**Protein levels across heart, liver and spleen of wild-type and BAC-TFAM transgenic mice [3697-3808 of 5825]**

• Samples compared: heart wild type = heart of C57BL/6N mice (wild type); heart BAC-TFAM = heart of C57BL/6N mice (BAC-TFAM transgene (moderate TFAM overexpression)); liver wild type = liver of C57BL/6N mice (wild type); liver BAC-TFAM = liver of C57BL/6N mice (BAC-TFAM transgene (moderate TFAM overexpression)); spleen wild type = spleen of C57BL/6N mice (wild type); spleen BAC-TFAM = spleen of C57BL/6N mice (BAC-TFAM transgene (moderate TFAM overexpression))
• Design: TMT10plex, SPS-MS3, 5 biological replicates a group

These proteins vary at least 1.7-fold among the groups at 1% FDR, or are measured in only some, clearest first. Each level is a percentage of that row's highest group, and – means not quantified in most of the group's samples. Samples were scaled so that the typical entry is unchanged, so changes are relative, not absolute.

symbol,protein_name,heart wild type,heart BAC-TFAM,liver wild type,liver BAC-TFAM,spleen wild type,spleen BAC-TFAM
Ube2l3,Ubiquitin-conjugating enzyme E2 L3,100,100,58,52,19,24
Sgta,Small glutamine-rich tetratricopeptide repeat-containing protein alpha,88,100,77,66,32,35
Plcb4,Phosphoinositide phospholipase C,89,100,–,–,29,32
Trappc3,Trafficking protein particle complex subunit 3,71,100,37,51,13,18
Ank1,Ankyrin-1,100,100,23,39,94,88
Rabif,Guanine nucleotide exchange factor MSS4,42,38,30,27,100,95
Mtch1,Mitochondrial carrier homolog 1,32,32,91,100,20,22
Snrpn/Snrpb,Small nuclear ribonucleoprotein-associated protein N,39,38,97,100,69,68
P33monox,Putative monooxygenase p33MONOX,46,49,30,25,94,100
Fis1,Mitochondrial fission 1 protein,95,100,26,29,38,32
Atg16l1,Autophagy-related protein 16-1,44,44,100,95,38,37
Nme2,Nucleoside diphosphate kinase B,85,95,37,36,90,100
Ltv1,Protein LTV1 homolog,–,–,15,14,100,92
Nceh1,Neutral cholesterol ester hydrolase 1,96,100,25,25,41,50
C3,Complement C3,81,100,45,44,28,29
Zbtb7a,Zinc finger and BTB domain-containing protein 7A,37,36,30,25,100,80
Rab33b,Ras-related protein Rab-33B,–,–,16,18,100,82
Hsp90ab1,Heat shock protein HSP 90-beta,88,100,78,74,27,23
Rapgef2,Rap guanine nucleotide exchange factor 2,100,92,64,62,32,33
Hip1,Huntingtin-interacting protein 1,58,58,32,30,100,93
Anp32a,Acidic leucine-rich nuclear phosphoprotein 32 family member A,97,69,35,32,93,100
Prxl2a,Peroxiredoxin-like 2A,73,92,92,100,17,18
Miga2,Mitoguardin 2,21,25,100,86,–,–
Sec11a,Signal peptidase complex catalytic subunit SEC11A,29,28,62,73,93,100
Emc2,ER membrane protein complex subunit 2,95,100,54,57,37,36
Arhgap6,Rho GTPase-activating protein 6,35,38,35,38,99,100
Apoe,Apolipoprotein E,74,59,100,86,30,25
Rab2a,Ras-related protein Rab-2A,80,100,22,24,30,33
Pdcd2,Programmed cell death protein 2,42,40,33,30,93,100
Hspa8,Heat shock cognate 71 kDa protein,100,87,70,68,38,37
Mrpl53,Large ribosomal subunit protein mL53,90,100,75,51,21,23
Wdr44,WD repeat-containing protein 44,26,30,45,47,92,100
Pf4,Platelet factor 4,19,21,100,80,93,75
Ankrd26,Ankyrin repeat domain-containing protein 26,–,–,29,29,100,91
Pzp,Pregnancy zone protein,95,100,58,69,29,31
Kidins220,Kinase D-interacting substrate of 220 kDa,27,20,100,94,56,51
Emc8,ER membrane protein complex subunit 8,64,64,100,87,35,38
Znf207,BUB3-interacting and GLEBS motif-containing protein ZNF207,23,20,20,20,100,81
Rala,Ras-related protein Ral-A,100,89,41,43,33,34
Ntpcr,Cancer-related nucleoside-triphosphatase homolog,95,100,36,34,27,29
Noc2l,Nucleolar complex protein 2 homolog,–,–,25,24,91,100
Parg,Poly(ADP-ribose) glycohydrolase,–,–,35,31,97,100
Txlna,Alpha-taxilin,34,35,63,57,100,92
Trmt10c,tRNA methyltransferase 10 homolog C,91,100,88,91,31,43
Paqr9,Membrane progesterone receptor epsilon,41,24,100,97,19,16
Rad50,DNA repair protein RAD50,32,35,41,38,98,100
Xpo5,Exportin-5,–,–,20,21,92,100
Myh7b,Myosin-7B,15,4,100,81,–,–
Serpinc1,Antithrombin-III,78,100,34,35,24,22
G6pdx,Glucose-6-phosphate 1-dehydrogenase X,35,32,24,33,100,100
Rnf146,E3 ubiquitin-protein ligase RNF146,91,100,29,32,25,29
H2-K1,"H-2 class I histocompatibility antigen, K-B alpha chain",34,29,40,41,99,100
Sbf1,Myotubularin-related protein 5,34,37,71,74,94,100
Cep85,Centrosomal protein of 85 kDa,100,99,87,73,29,28
Trim7,E3 ubiquitin-protein ligase TRIM7,96,100,24,22,–,–
Banf1,Barrier-to-autointegration factor,31,23,53,53,85,100
Usp5,Ubiquitin carboxyl-terminal hydrolase 5,96,100,67,71,37,37
Nsd3,Histone-lysine N-methyltransferase NSD3,–,–,33,28,96,100
Ephb4,Ephrin type-B receptor 4,–,–,18,24,100,97
Fmn1,Formin-1,–,–,100,94,22,18
Snw1,SNW domain-containing protein 1,39,39,37,35,100,95
Mef2d,Myocyte-specific enhancer factor 2D,36,40,25,28,84,100
Nanp,N-acylneuraminate-9-phosphatase,–,–,25,30,100,99
Scfd2,Sec1 family domain-containing protein 2,21,32,30,34,91,100
Tecrl,"Trans-2,3-enoyl-CoA reductase-like",98,100,–,–,23,23
Mgmt,Methylated-DNA--protein-cysteine methyltransferase,–,–,91,100,20,21
Arpp19,cAMP-regulated phosphoprotein 19,75,100,36,34,33,37
Hagh,"Hydroxyacylglutathione hydrolase, mitochondrial",54,50,100,87,29,25
Rufy3,Protein RUFY3,49,48,100,98,33,34
Csnk2a1,Casein kinase II subunit alpha,100,98,32,32,34,33
Cpeb4,Cytoplasmic polyadenylation element-binding protein 4,31,30,100,89,40,33
Dennd1a,DENN domain-containing protein 1A,58,61,28,30,92,100
Fkbp8,Peptidyl-prolyl cis-trans isomerase FKBP8,49,45,100,96,37,39
Pcsk1n,ProSAAS,100,91,–,–,22,22
Stk24,Serine/threonine-protein kinase 24,91,100,34,38,60,68
Rufy2,RUN and FYVE domain-containing protein 2,–,–,33,32,93,100
Krt7,"Keratin, type II cytoskeletal 7",41,31,29,32,97,100
Tamm41,"Phosphatidate cytidylyltransferase, mitochondrial",97,100,8,11,27,25
Lypla1,Acyl-protein thioesterase 1,69,100,34,36,23,23
Ubr5,E3 ubiquitin-protein ligase UBR5,40,43,71,73,96,100
Tcea1,Transcription elongation factor A protein 1,37,38,56,54,98,100
Ube2d3,Ubiquitin-conjugating enzyme E2 D3,83,100,23,24,44,46
Grwd1,Glutamate-rich WD repeat-containing protein 1,–,–,28,19,95,100
Ubqln1,Ubiquilin-1,35,36,100,91,50,49
Bltp3b,Bridge-like lipid transfer protein family member 3B,90,84,97,100,28,28
Tnxb,Tenascin X,100,92,38,35,94,90
Trip11,Thyroid hormone receptor interactor 11,46,47,100,95,41,41
Sil1,Nucleotide exchange factor SIL1,25,35,87,94,100,97
Pde6d,"Retinal rod rhodopsin-sensitive cGMP 3',5'-cyclic phosphodiesterase subunit delta",20,29,–,–,100,95
Ltbp4,Latent-transforming growth factor beta-binding protein 4,100,80,–,–,23,22
Unc45a,Protein unc-45 homolog A,36,38,88,85,100,98
Mprip,Myosin phosphatase Rho-interacting protein,34,40,76,67,94,100
Eif4e2,Eukaryotic translation initiation factor 4E type 2,47,46,100,97,23,22
Dnpep,Aspartyl aminopeptidase,100,95,52,52,32,38
Plg,Plasminogen,100,78,75,62,23,23
Dnajc15,DnaJ homolog subfamily C member 15,100,94,28,26,37,33
Dnajb6,DnaJ homolog subfamily B member 6,80,100,51,38,33,29
Add2,Beta-adducin,46,53,18,27,100,83
Cnot2,CCR4-NOT transcription complex subunit 2,29,32,33,32,100,99
Psmb5,Proteasome subunit beta type-5,49,60,93,100,19,17
Tsen2,tRNA-splicing endonuclease subunit Sen2,–,–,33,27,100,90
Hps6,BLOC-2 complex member HPS6,27,27,91,77,96,100
Nfatc3,"Nuclear factor of activated T-cells, cytoplasmic 3",–,–,27,26,92,100
Nrip1,Nuclear receptor-interacting protein 1,–,–,12,–,100,88
Dohh,Deoxyhypusine hydroxylase,90,100,55,58,31,33
Ptcd1,"Pentatricopeptide repeat-containing protein 1, mitochondrial",87,100,33,32,42,51
Prdx2,Peroxiredoxin-2,94,100,35,39,45,33
Kif5b,Kinesin-1 heavy chain,98,100,43,43,49,49
Stt3b,Dolichyl-diphosphooligosaccharide--protein glycosyltransferase subunit STT3B,–,–,87,100,22,24
Mettl14,N(6)-adenosine-methyltransferase non-catalytic subunit METTL14,33,36,29,33,100,82
Ap2s1,AP-2 complex subunit sigma,69,76,100,97,28,24
Tiprl,TIP41-like protein,91,100,23,32,50,51